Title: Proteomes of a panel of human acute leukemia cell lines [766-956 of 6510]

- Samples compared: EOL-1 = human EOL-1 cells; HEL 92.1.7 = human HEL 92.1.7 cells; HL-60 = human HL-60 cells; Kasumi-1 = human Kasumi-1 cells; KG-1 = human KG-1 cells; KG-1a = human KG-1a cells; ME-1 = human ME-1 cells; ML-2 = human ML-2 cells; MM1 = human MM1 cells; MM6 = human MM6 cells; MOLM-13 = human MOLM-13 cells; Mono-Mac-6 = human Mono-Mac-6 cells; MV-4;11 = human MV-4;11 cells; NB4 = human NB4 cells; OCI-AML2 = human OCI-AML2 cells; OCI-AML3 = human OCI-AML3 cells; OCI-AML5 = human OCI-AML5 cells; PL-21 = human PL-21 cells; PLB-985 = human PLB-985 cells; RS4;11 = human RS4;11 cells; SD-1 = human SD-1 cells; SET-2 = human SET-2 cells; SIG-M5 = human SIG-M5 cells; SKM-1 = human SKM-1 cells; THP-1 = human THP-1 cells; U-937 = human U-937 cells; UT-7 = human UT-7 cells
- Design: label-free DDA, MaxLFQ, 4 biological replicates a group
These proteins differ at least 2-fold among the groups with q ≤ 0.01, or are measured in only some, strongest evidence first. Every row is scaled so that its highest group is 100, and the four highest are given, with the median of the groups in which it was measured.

Queuosine 5'-phosphate N-glycosylase/hydrolase (QNG1): ML-2 (100), Mono-Mac-6 (89), MM6 (80), OCI-AML3 (68), median of 22 (25); Plasma membrane calcium-transporting ATPase 1 (ATP2B1): NB4 (100), ML-2 (50), Mono-Mac-6 (47), MM6 (43), median of 25 (28); Bridge-like lipid transfer protein family member 3B (BLTP3B): MV-4;11 (100), OCI-AML5 (90), MOLM-13 (87), OCI-AML3 (79), median of 27 (23); Lipoma-preferred partner (LPP): RS4;11 (100), MM1 (95), THP-1 (79), OCI-AML3 (72), median of 25 (41); Integral membrane protein 2A (ITM2A): KG-1a (100), KG-1 (74), ME-1 (48), SET-2 (12), median of 12 (9); Lysosomal-trafficking regulator (LYST): OCI-AML3 (100), OCI-AML2 (87), THP-1 (73), SKM-1 (71), median of 26 (39); BRI3-binding protein (BRI3BP): ML-2 (100), HL-60 (98), OCI-AML2 (61), NB4 (47), median of 27 (26); Thiol S-methyltransferase TMT1A (TMT1A): ML-2 (100), EOL-1 (77), OCI-AML5 (75), MM1 (65), median of 21 (32); Leucine--tRNA ligase, mitochondrial (LARS2): ME-1 (100), HL-60 (96), PL-21 (71), THP-1 (71), median of 27 (51); Putative protein-lysine deacylase ABHD14B (ABHD14B): MM1 (100), SKM-1 (75), PL-21 (54), ML-2 (52), median of 27 (29); Thioredoxin reductase 2, mitochondrial (TXNRD2): Kasumi-1 (100), OCI-AML2 (64), HL-60 (61), OCI-AML3 (60), median of 27 (38); Thiosulfate sulfurtransferase (TST): MOLM-13 (100), ML-2 (92), HL-60 (92), U-937 (78), median of 27 (40); Adipose-secreted signaling protein (ADISSP): OCI-AML5 (100), U-937 (82), OCI-AML2 (76), SIG-M5 (67), median of 27 (33); Transmembrane emp24 domain-containing protein 3 (TMED3): HL-60 (100), ML-2 (82), U-937 (69), NB4 (59), median of 27 (37); Small ribosomal subunit protein eS10 (RPS10): OCI-AML5 (100), HEL 92.1.7 (47), MM6 (46), U-937 (43), median of 27 (26); Intermembrane lipid transfer protein VPS13C (VPS13C): ML-2 (100), ME-1 (95), MM1 (82), OCI-AML3 (82), median of 27 (54); Bridging integrator 2 (BIN2): OCI-AML2 (100), MV-4;11 (98), THP-1 (84), MOLM-13 (81), median of 26 (33); Anillin (ANLN): NB4 (100), PL-21 (78), THP-1 (78), MM6 (66), median of 27 (43).
Vacuolar protein sorting-associated protein 26A (VPS26A): MV-4;11 (100), Kasumi-1 (89), U-937 (86), EOL-1 (85), median of 27 (65); Actin-binding protein WASF2 (WASF2): RS4;11 (100), MOLM-13 (53), ME-1 (53), SD-1 (50), median of 27 (39); ATP-binding cassette sub-family B member 10, mitochondrial (ABCB10): EOL-1 (100), OCI-AML2 (80), OCI-AML5 (64), MV-4;11 (49), median of 27 (20); Tyrosine-protein phosphatase non-receptor type substrate 1 (SIRPA): OCI-AML2 (100), U-937 (68), MOLM-13 (50), SIG-M5 (49), median of 19 (27); Leucine-rich repeat-containing protein 58 (LRRC58): MM6 (100), SKM-1 (98), U-937 (89), OCI-AML5 (88), median of 24 (34); Nck-associated protein 1-like (NCKAP1L): RS4;11 (100), ME-1 (77), SKM-1 (60), SD-1 (58), median of 27 (45); Scavenger receptor class B member 1 (SCARB1): HL-60 (100), RS4;11 (48), ME-1 (47), NB4 (37), median of 27 (17); Sorting nexin-18 (SNX18): ML-2 (100), MM1 (67), PL-21 (62), OCI-AML5 (60), median of 25 (35); Histamine N-methyltransferase (HNMT): OCI-AML3 (100), MM1 (70), OCI-AML2 (63), Mono-Mac-6 (60), median of 12 (48); ATP-dependent (S)-NAD(P)H-hydrate dehydratase (NAXD): Mono-Mac-6 (100), MM6 (84), MM1 (73), PL-21 (72), median of 24 (25); Catenin beta-1 (CTNNB1): KG-1a (100), UT-7 (28), SET-2 (26), SKM-1 (13), median of 13 (4); Dedicator of cytokinesis protein 5 (DOCK5): OCI-AML5 (100), MOLM-13 (100), MM1 (78), ME-1 (67), median of 25 (26); Fumarylacetoacetase (FAH): U-937 (100), ME-1 (80), HEL 92.1.7 (61), SKM-1 (58), median of 27 (28); LIM domain-containing protein 2 (LIMD2): SD-1 (100), NB4 (71), Kasumi-1 (71), RS4;11 (61), median of 25 (41); Glutaredoxin-1 (GLRX): SKM-1 (100), RS4;11 (72), SD-1 (53), Mono-Mac-6 (35), median of 26 (20); Hydroxymethylglutaryl-CoA synthase, cytoplasmic (HMGCS1): SET-2 (100), KG-1 (79), MOLM-13 (75), KG-1a (57), median of 27 (24); Heat shock 70 kDa protein 1A (HSPA1A): RS4;11 (100), KG-1 (93), SKM-1 (89), PL-21 (88), median of 27 (53); Alpha-aminoadipic semialdehyde dehydrogenase (ALDH7A1): ME-1 (100), Kasumi-1 (69), SET-2 (11), THP-1 (5), median of 14 (1).
Galectin-10 (CLC): SKM-1 (100), PLB-985 (2), UT-7 (2); Prostaglandin reductase 3 (PTGR3): HL-60 (100), ME-1 (70), PLB-985 (51), HEL 92.1.7 (48), median of 27 (25); Squalene monooxygenase (SQLE): KG-1 (100), HEL 92.1.7 (90), SET-2 (72), KG-1a (72), median of 27 (32); Phosphorylase b kinase regulatory subunit alpha, liver isoform (PHKA2): MM1 (100), ML-2 (53), HL-60 (49), EOL-1 (49), median of 27 (30); Polypeptide N-acetylgalactosaminyltransferase 2 (GALNT2): U-937 (100), SKM-1 (99), HL-60 (87), RS4;11 (83), median of 27 (41); Hemogen (HEMGN): HEL 92.1.7 (100), OCI-AML5 (8), KG-1a (7), UT-7 (3), median of 7 (3); Translocating chain-associated membrane protein 1 (TRAM1): MM1 (100), HL-60 (96), KG-1 (69), MOLM-13 (65), median of 27 (31); Egl nine homolog 1 (EGLN1): Mono-Mac-6 (100), RS4;11 (84), MM6 (73), OCI-AML5 (61), median of 26 (35); Lysosome-associated membrane glycoprotein 5 (LAMP5): OCI-AML3 (100), SIG-M5 (88), U-937 (29), EOL-1 (29), median of 12 (23); NLR family member X1 (NLRX1): MM1 (100), ME-1 (88), KG-1a (80), SKM-1 (49), median of 27 (17); Methylthioribose-1-phosphate isomerase (MRI1): PLB-985 (100), MOLM-13 (84), OCI-AML5 (75), HL-60 (73), median of 27 (38); Alpha-1-acid glycoprotein 1 (ORM1): OCI-AML2 (100), SIG-M5 (2), PL-21 (<1), OCI-AML5 (<1), median of 7 (<1); Beta-2-microglobulin (B2M): SD-1 (100), SET-2 (76), SKM-1 (63), MM1 (60), median of 27 (32); ELMO domain-containing protein 2 (ELMOD2): HL-60 (100), Kasumi-1 (46), ML-2 (40), EOL-1 (38), median of 27 (23); N-acetylgalactosaminyltransferase 7 (GALNT7): MM6 (100), Mono-Mac-6 (97), MM1 (87), ME-1 (80), median of 27 (48); Protein transport protein Sec24D (SEC24D): PL-21 (100), Mono-Mac-6 (85), OCI-AML3 (81), MOLM-13 (81), median of 27 (41); Interferon regulatory factor 8 (IRF8): OCI-AML3 (100), OCI-AML2 (69), MM1 (57), SIG-M5 (53), median of 14 (31); Cyclin-dependent kinase 5 (CDK5): ME-1 (100), UT-7 (76), OCI-AML3 (70), MM1 (62), median of 27 (48).
Ubiquitin carboxyl-terminal hydrolase 32 (USP32): MM6 (100), Mono-Mac-6 (75), THP-1 (63), ML-2 (53), median of 25 (29); Protein THEMIS2 (THEMIS2): SD-1 (100), SKM-1 (96), OCI-AML2 (79), PLB-985 (63), median of 23 (18); Coronin-7 (CORO7): SKM-1 (100), OCI-AML2 (73), OCI-AML5 (72), KG-1a (69), median of 27 (53); Tryptophan--tRNA ligase, cytoplasmic (WARS1): SET-2 (100), MV-4;11 (52), UT-7 (37), MM1 (36), median of 27 (24); Nectin-2 (NECTIN2): UT-7 (100), KG-1a (88), SET-2 (52), MOLM-13 (40), median of 23 (11); 4-hydroxyphenylpyruvate dioxygenase-like protein (HPDL): Kasumi-1 (100), SKM-1 (90), SIG-M5 (84), HL-60 (77), median of 23 (41); UPF0598 protein C8orf82 (C8orf82): RS4;11 (100), OCI-AML3 (94), MOLM-13 (86), EOL-1 (84), median of 27 (34); F-box only protein 22 (FBXO22): MV-4;11 (100), SIG-M5 (87), MOLM-13 (86), ML-2 (72), median of 27 (52); Ral GTPase-activating protein subunit alpha-2 (RALGAPA2): ME-1 (100), NB4 (82), PL-21 (72), OCI-AML3 (71), median of 23 (33); Unconventional myosin-IXb (MYO9B): KG-1a (100), UT-7 (76), RS4;11 (62), Kasumi-1 (60), median of 27 (46); Nuclear pore membrane glycoprotein 210 (NUP210): HL-60 (100), THP-1 (70), ML-2 (68), MM1 (57), median of 27 (34); Complement decay-accelerating factor (CD55): OCI-AML2 (100), HEL 92.1.7 (66), UT-7 (65), RS4;11 (46), median of 24 (20); N-acetylgalactosamine-6-sulfatase (GALNS): U-937 (100), THP-1 (86), NB4 (74), KG-1 (72), median of 26 (30); Target of Myb1 membrane trafficking protein (TOM1): MM1 (100), SKM-1 (71), PL-21 (57), SET-2 (49), median of 27 (32); Interferon-stimulated gene 20 kDa protein (ISG20): SD-1 (100), SET-2 (7), RS4;11 (2), UT-7 (2), median of 5 (2); Carboxypeptidase Q (CPQ): MOLM-13 (100), SET-2 (62), MM1 (61), HEL 92.1.7 (39), median of 16 (17); Saccharopine dehydrogenase-like oxidoreductase (SCCPDH): HL-60 (100), Kasumi-1 (97), ME-1 (97), ML-2 (88), median of 27 (46); Zinc-regulated GTPase metalloprotein activator 1B (ZNG1B): UT-7 (100), NB4 (55), PLB-985 (45), MM6 (44), median of 27 (33).
Neuron navigator 3 (NAV3): OCI-AML3 (100), SIG-M5 (51), EOL-1 (5), MM1 (3), median of 11 (2); Acid sphingomyelinase-like phosphodiesterase 3b (SMPDL3B): Kasumi-1 (100), SKM-1 (71), PLB-985 (51), ME-1 (14), median of 8 (9); Astrocytic phosphoprotein PEA-15 (PEA15): MOLM-13 (100), PL-21 (94), SD-1 (93), OCI-AML3 (85), median of 27 (49); Glutamate--cysteine ligase catalytic subunit (GCLC): SET-2 (100), KG-1 (63), SKM-1 (60), OCI-AML2 (59), median of 27 (35); Paladin (PALD1): SKM-1 (100), ME-1 (49), PLB-985 (19), OCI-AML2 (15), median of 18 (7); Cathepsin S (CTSS): MOLM-13 (100), PL-21 (92), MM1 (91), Mono-Mac-6 (78), median of 27 (47); Long-chain-fatty-acid--CoA ligase 5 (ACSL5): HL-60 (100), UT-7 (73), KG-1a (60), ME-1 (52), median of 27 (45); Rho GTPase-activating protein 35 (ARHGAP35): NB4 (100), KG-1a (64), MV-4;11 (59), SET-2 (49), median of 27 (32); Ras-related protein Rab-9A (RAB9A): SD-1 (100), SET-2 (31), U-937 (29), PL-21 (28), median of 27 (19); Hexokinase-3 (HK3): SKM-1 (100), OCI-AML2 (22), OCI-AML3 (7), THP-1 (5), median of 7 (5); BAR/IMD domain-containing adapter protein 2 (BAIAP2): KG-1 (100), Kasumi-1 (70), SKM-1 (25), ME-1 (24), median of 19 (11); Signal transducer and activator of transcription 6 (STAT6): MM1 (100), ML-2 (91), SIG-M5 (80), OCI-AML3 (75), median of 27 (45); Myeloid-derived growth factor (MYDGF): HL-60 (100), MM6 (56), Mono-Mac-6 (55), U-937 (50), median of 27 (30); Diphosphomevalonate decarboxylase (MVD): PL-21 (100), MOLM-13 (53), MV-4;11 (45), MM1 (40), median of 27 (26); AT-rich interactive domain-containing protein 2 (ARID2): THP-1 (100), RS4;11 (47), OCI-AML3 (46), HEL 92.1.7 (45), median of 27 (36); Destrin (DSTN): UT-7 (100), ME-1 (59), HEL 92.1.7 (51), Kasumi-1 (49), median of 27 (33); Very long chain fatty acid elongase 5 (ELOVL5): KG-1 (100), U-937 (87), UT-7 (84), HL-60 (81), median of 27 (43); Carnitine O-acetyltransferase (CRAT): OCI-AML3 (100), MM1 (86), Kasumi-1 (63), KG-1a (63), median of 22 (34).
Hematopoietic SH2 domain-containing protein (HSH2D): EOL-1 (100), KG-1a (89), MOLM-13 (69), SET-2 (41), median of 17 (18); Chloride intracellular channel protein 6 (CLIC6): SD-1 (100), SET-2 (4), SKM-1 (4), OCI-AML5 (3), median of 9 (2); Ribosome quality control complex subunit TCF25 (TCF25): OCI-AML3 (100), Kasumi-1 (95), OCI-AML2 (74), OCI-AML5 (68), median of 27 (45); Beta-mannosidase (MANBA): MM1 (100), NB4 (83), OCI-AML5 (71), Kasumi-1 (66), median of 27 (41); Sigma intracellular receptor 2 (TMEM97): HL-60 (100), KG-1 (51), Kasumi-1 (49), ML-2 (40), median of 27 (22); Coiled-coil-helix-coiled-coil-helix domain-containing protein 2 (CHCHD2/CHCHD2P9): Kasumi-1 (100), OCI-AML2 (69), NB4 (69), HL-60 (64), median of 27 (45); L-xylulose reductase (DCXR): Kasumi-1 (100), HL-60 (54), OCI-AML5 (38), Mono-Mac-6 (35), median of 27 (26); Runt-related transcription factor 1 (RUNX1): HEL 92.1.7 (100), RS4;11 (76), Kasumi-1 (54), MV-4;11 (41), median of 26 (29); Dol-P-Man:Man(5)GlcNAc(2)-PP-Dol alpha-1,3-mannosyltransferase (ALG3): HL-60 (100), MM1 (60), ME-1 (42), ML-2 (33), median of 26 (18); Transcription factor MafG (MAFG): PL-21 (100), MM6 (87), ML-2 (74), Mono-Mac-6 (65), median of 27 (34); NACHT, LRR and PYD domains-containing protein 2 (NLRP2): SD-1 (100), THP-1 (13), SIG-M5 (12), SET-2 (12), median of 13 (7); Liprin-beta-1 (PPFIBP1): RS4;11 (100), HEL 92.1.7 (49), OCI-AML3 (46), SET-2 (39), median of 21 (22); Adenosine 5'-monophosphoramidase HINT2 (HINT2): MM1 (100), RS4;11 (97), ME-1 (77), ML-2 (74), median of 27 (44); B-cell receptor-associated protein 29 (BCAP29): OCI-AML3 (100), PL-21 (81), MM6 (79), Mono-Mac-6 (75), median of 27 (37); Fermitin family homolog 3 (FERMT3): KG-1a (100), SET-2 (89), HEL 92.1.7 (69), RS4;11 (52), median of 27 (34); Tubulin beta-2B chain (TUBB2B): SET-2 (100), OCI-AML5 (25), SD-1 (23), Kasumi-1 (22), median of 27 (15); Vasodilator-stimulated phosphoprotein (VASP): UT-7 (100), HEL 92.1.7 (96), SET-2 (87), MV-4;11 (64), median of 27 (28); Stearoyl-CoA desaturase (SCD): MOLM-13 (100), HL-60 (62), MV-4;11 (47), PL-21 (40), median of 25 (23).
Mixed lineage kinase domain-like protein (MLKL): U-937 (100), PL-21 (89), Kasumi-1 (86), SKM-1 (81), median of 27 (39); ATP-binding cassette sub-family D member 1 (ABCD1): HL-60 (100), MV-4;11 (73), U-937 (61), OCI-AML2 (58), median of 24 (33); GRB2-related adapter protein 2 (GRAP2): UT-7 (100), KG-1a (39), KG-1 (23), SD-1 (22), median of 6 (22); BAG family molecular chaperone regulator 2 (BAG2): KG-1 (100), HEL 92.1.7 (88), HL-60 (81), UT-7 (70), median of 26 (48); Latexin (LXN): SET-2 (100), Kasumi-1 (12), UT-7 (9), OCI-AML2 (8), median of 9 (7); NOP protein chaperone 1 (NOPCHAP1): SD-1 (100), KG-1 (60), KG-1a (59), NB4 (54), median of 23 (25); Ubiquitin-associated domain-containing protein 1 (UBAC1): SET-2 (100), UT-7 (82), HEL 92.1.7 (36), PLB-985 (27), median of 27 (17); UDP-N-acetylhexosamine pyrophosphorylase (UAP1): HEL 92.1.7 (100), PL-21 (78), MM6 (73), Mono-Mac-6 (71), median of 27 (40); TGF-beta receptor type-1 (TGFBR1): U-937 (100), Mono-Mac-6 (35), MM6 (17), KG-1 (12), median of 19 (5); Ceramide transfer protein (CERT1): KG-1 (100), Mono-Mac-6 (72), KG-1a (71), MM6 (60), median of 27 (41); TBC1 domain family member 5 (TBC1D5): OCI-AML3 (100), MM1 (70), SIG-M5 (67), RS4;11 (66), median of 27 (48); Protein HTATIP2 (HTATIP2): MM1 (100), ML-2 (65), OCI-AML5 (62), Mono-Mac-6 (60), median of 24 (39); Ras GTPase-activating protein 1 (RASA1): MOLM-13 (100), OCI-AML3 (94), MM6 (77), SIG-M5 (73), median of 27 (32); Protein LSM14 homolog B (LSM14B): ME-1 (100), NB4 (97), KG-1 (83), OCI-AML3 (79), median of 27 (47); Antigen peptide transporter 1 (TAP1): SET-2 (100), KG-1a (76), SD-1 (75), KG-1 (44), median of 25 (25); Phosphatidate cytidylyltransferase 2 (CDS2): ME-1 (100), KG-1a (39), SD-1 (37), HL-60 (34), median of 26 (20); Calcium/calmodulin-dependent protein kinase type 1D (CAMK1D): ME-1 (100), ML-2 (78), SET-2 (59), RS4;11 (58), median of 19 (27); Huntingtin (HTT): SKM-1 (100), SD-1 (94), Mono-Mac-6 (87), OCI-AML5 (86), median of 27 (57).
Argininosuccinate lyase (ASL): SET-2 (100), SKM-1 (67), UT-7 (63), PL-21 (45), median of 27 (17); Inactive ubiquitin thioesterase OTULINL (OTULINL): OCI-AML3 (100), OCI-AML5 (71), PL-21 (52), SKM-1 (50), median of 19 (28); Dolichyl-phosphate beta-glucosyltransferase (ALG5): HL-60 (100), ML-2 (46), PL-21 (46), MOLM-13 (41), median of 27 (21); Disks large-associated protein 5 (DLGAP5): U-937 (100), MM6 (89), UT-7 (65), SD-1 (64), median of 27 (32); UDP-glucose 4-epimerase (GALE): HEL 92.1.7 (100), U-937 (76), PL-21 (43), UT-7 (38), median of 27 (24); E3 ubiquitin-protein ligase listerin (LTN1): HEL 92.1.7 (100), UT-7 (97), SET-2 (64), MM6 (60), median of 27 (43); Alpha-adducin (ADD1): UT-7 (100), SET-2 (93), MV-4;11 (71), Mono-Mac-6 (69), median of 27 (39); Gamma-aminobutyric acid receptor-associated protein (GABARAP): PL-21 (100), SIG-M5 (100), MOLM-13 (91), MV-4;11 (84), median of 24 (30); Tetratricopeptide repeat protein 39C (TTC39C): SKM-1 (100), KG-1 (87), MM1 (81), RS4;11 (81), median of 24 (40); Pleckstrin homology domain-containing family F member 2 (PLEKHF2): KG-1 (100), U-937 (99), UT-7 (64), PL-21 (56), median of 26 (31); Calcium uniporter protein, mitochondrial (MCU): MM1 (100), EOL-1 (87), SIG-M5 (79), OCI-AML3 (69), median of 27 (47); Persulfide dioxygenase ETHE1, mitochondrial (ETHE1): Kasumi-1 (100), KG-1a (74), PL-21 (57), MOLM-13 (53), median of 27 (26); Sulfhydryl oxidase 1 (QSOX1): PLB-985 (100), MM6 (99), Mono-Mac-6 (93), U-937 (85), median of 24 (36); CRAL-TRIO domain-containing protein (H7C417): HL-60 (100), ME-1 (61), ML-2 (48), MM1 (44), median of 26 (23); CAAX prenyl protease 1 homolog (ZMPSTE24): THP-1 (100), HL-60 (43), SET-2 (32), UT-7 (22), median of 27 (16); Translocator protein (TSPO): HL-60 (100), MM1 (77), Kasumi-1 (59), SKM-1 (58), median of 27 (29); Reticulocalbin-2 (RCN2): NB4 (100), HL-60 (94), Kasumi-1 (80), KG-1a (63), median of 27 (37); NF-X1-type zinc finger protein NFXL1 (NFXL1): Kasumi-1 (100), SKM-1 (67), HL-60 (39), MOLM-13 (29), median of 26 (11).
ADP-ribosylation factor-like protein 8B (ARL8B): MM1 (100), MM6 (78), THP-1 (69), Mono-Mac-6 (59), median of 27 (38); Rho guanine nucleotide exchange factor 7 (ARHGEF7): ME-1 (100), ML-2 (78), SD-1 (75), Mono-Mac-6 (74), median of 27 (48); Dehydrogenase/reductase SDR family member 7B (DHRS7B): OCI-AML3 (100), SIG-M5 (68), NB4 (57), MV-4;11 (54), median of 25 (33); Nicotinamide phosphoribosyltransferase (NAMPT): SD-1 (100), PLB-985 (75), PL-21 (49), ME-1 (44), median of 27 (30); Zinc finger ZZ-type and EF-hand domain-containing protein 1 (ZZEF1): OCI-AML2 (100), OCI-AML3 (87), MV-4;11 (81), ML-2 (78), median of 27 (32); Receptor-type tyrosine-protein phosphatase eta (PTPRJ): SKM-1 (100), THP-1 (64), OCI-AML2 (62), MOLM-13 (56), median of 21 (26); Kinesin-like protein KIF23 (KIF23): HEL 92.1.7 (100), HL-60 (60), U-937 (55), ML-2 (51), median of 27 (25); AP-1 complex subunit gamma-like 2 (AP1G2): SD-1 (100), RS4;11 (77), ML-2 (68), OCI-AML2 (66), median of 27 (28); Interferon-induced GTP-binding protein Mx1 (MX1): SD-1 (100), KG-1a (<1), THP-1 (<1), OCI-AML2 (<1), median of 12 (<1); Zinc finger E-box-binding homeobox 2 (ZEB2): MV-4;11 (100), OCI-AML2 (88), OCI-AML5 (86), HEL 92.1.7 (84), median of 26 (55); Son of sevenless homolog 1 (SOS1): UT-7 (100), SET-2 (26), ME-1 (14), EOL-1 (10), median of 20 (4); N-acylglucosamine 2-epimerase (RENBP): U-937 (100), Mono-Mac-6 (64), MM6 (29), UT-7 (28), median of 11 (12); Protein timeless homolog (TIMELESS): ML-2 (100), THP-1 (67), RS4;11 (54), HL-60 (54), median of 27 (30); Adapter molecule crk (CRK): SET-2 (100), MV-4;11 (72), UT-7 (68), SD-1 (67), median of 27 (37); Serine/threonine-protein kinase 38-like (STK38L): SD-1 (100), NB4 (69), ML-2 (45), ME-1 (38), median of 27 (25); Azurocidin (AZU1): MM1 (100), Mono-Mac-6 (56), Kasumi-1 (54), MOLM-13 (54), median of 18 (26); Nischarin (NISCH): THP-1 (100), HEL 92.1.7 (40), SIG-M5 (38), NB4 (36), median of 26 (23); Diacylglycerol kinase alpha (DGKA): SIG-M5 (100), SD-1 (83), HEL 92.1.7 (73), RS4;11 (63), median of 24 (28).
Sialidase-1 (NEU1): Mono-Mac-6 (100), U-937 (70), MM6 (64), PL-21 (63), median of 26 (22); 2-hydroxyacyl-CoA lyase 2 (ILVBL): HL-60 (100), MM1 (47), EOL-1 (47), ME-1 (46), median of 27 (28); Tapasin (TAPBP): MM1 (100), SD-1 (88), SET-2 (85), KG-1 (70), median of 27 (34); 3-hydroxyisobutyrate dehydrogenase, mitochondrial (HIBADH): HL-60 (100), NB4 (81), ML-2 (79), Kasumi-1 (73), median of 27 (46); GMP reductase 1 (GMPR): UT-7 (100), ME-1 (75), HEL 92.1.7 (56), SET-2 (30), median of 14 (6); Polyadenylate-binding protein 4 (PABPC4): THP-1 (100), HEL 92.1.7 (61), UT-7 (60), SET-2 (55), median of 27 (32); Hypoxia up-regulated protein 1 (HYOU1): HL-60 (100), ME-1 (85), HEL 92.1.7 (73), THP-1 (61), median of 27 (37); Targeting protein for Xklp2 (TPX2): U-937 (100), HEL 92.1.7 (55), UT-7 (32), PL-21 (31), median of 27 (24); Arf-GAP with GTPase, ANK repeat and PH domain-containing protein 2 (AGAP2): ME-1 (100), KG-1a (92), Kasumi-1 (78), SET-2 (65), median of 27 (31); Uncharacterized protein KIAA0930 (KIAA0930): OCI-AML3 (100), OCI-AML2 (86), PL-21 (79), THP-1 (72), median of 22 (40); Protein FAN (NSMAF): MOLM-13 (100), ME-1 (98), PL-21 (97), KG-1 (91), median of 27 (46); rRNA methyltransferase 1, mitochondrial (MRM1): HL-60 (100), SIG-M5 (65), KG-1 (59), OCI-AML2 (57), median of 26 (31); Probable RNA-binding protein EIF1AD (EIF1AD): KG-1 (100), KG-1a (79), SKM-1 (53), Mono-Mac-6 (47), median of 27 (29); Steroid receptor RNA activator 1 (SRA1): SD-1 (100), SIG-M5 (92), SKM-1 (90), PLB-985 (66), median of 27 (48); ER degradation-enhancing alpha-mannosidase-like protein 3 (EDEM3): MM6 (100), Mono-Mac-6 (74), OCI-AML3 (73), THP-1 (66), median of 27 (30); Receptor-type tyrosine-protein phosphatase C (PTPRC): RS4;11 (100), OCI-AML2 (97), KG-1a (90), OCI-AML3 (74), median of 27 (34); ATP-dependent 6-phosphofructokinase, platelet type (PFKP): U-937 (100), KG-1a (92), OCI-AML5 (90), HEL 92.1.7 (86), median of 27 (54); 7-dehydrocholesterol reductase (DHCR7): KG-1a (100), MOLM-13 (92), ME-1 (87), HL-60 (77), median of 26 (45).
SLIT-ROBO Rho GTPase-activating protein 2 (SRGAP2): OCI-AML2 (100), OCI-AML3 (98), SKM-1 (55), OCI-AML5 (53), median of 27 (36); Programmed cell death protein 2-like (PDCD2L): UT-7 (100), PLB-985 (55), HL-60 (50), KG-1 (50), median of 27 (32); P-selectin glycoprotein ligand 1 (SELPLG): MOLM-13 (100), KG-1a (94), EOL-1 (89), ML-2 (67), median of 22 (36); Mth938 domain-containing protein (AAMDC): SET-2 (100), ME-1 (80), KG-1a (76), Kasumi-1 (73), median of 27 (28); Cathepsin B (CTSB): UT-7 (100), Mono-Mac-6 (91), MOLM-13 (85), MM6 (74), median of 26 (36); Phosphatase and actin regulator 3 (PHACTR3): PL-21 (100), OCI-AML3 (29), OCI-AML2 (27), SKM-1 (26), median of 14 (11); Phosphatase and actin regulator 4 (PHACTR4): UT-7 (100), RS4;11 (57), MM6 (35), SD-1 (32), median of 25 (20); Lipopolysaccharide-responsive and beige-like anchor protein (LRBA): SET-2 (100), ME-1 (55), SD-1 (44), Kasumi-1 (36), median of 27 (17); Tricarboxylate transport protein, mitochondrial (SLC25A1): Kasumi-1 (100), THP-1 (88), MV-4;11 (81), MM1 (75), median of 27 (33); F-box only protein 6 (FBXO6): KG-1a (100), KG-1 (54), EOL-1 (50), SET-2 (41), median of 20 (16); Delta-1-pyrroline-5-carboxylate synthase (ALDH18A1): HL-60 (100), Kasumi-1 (78), KG-1 (61), U-937 (55), median of 27 (38).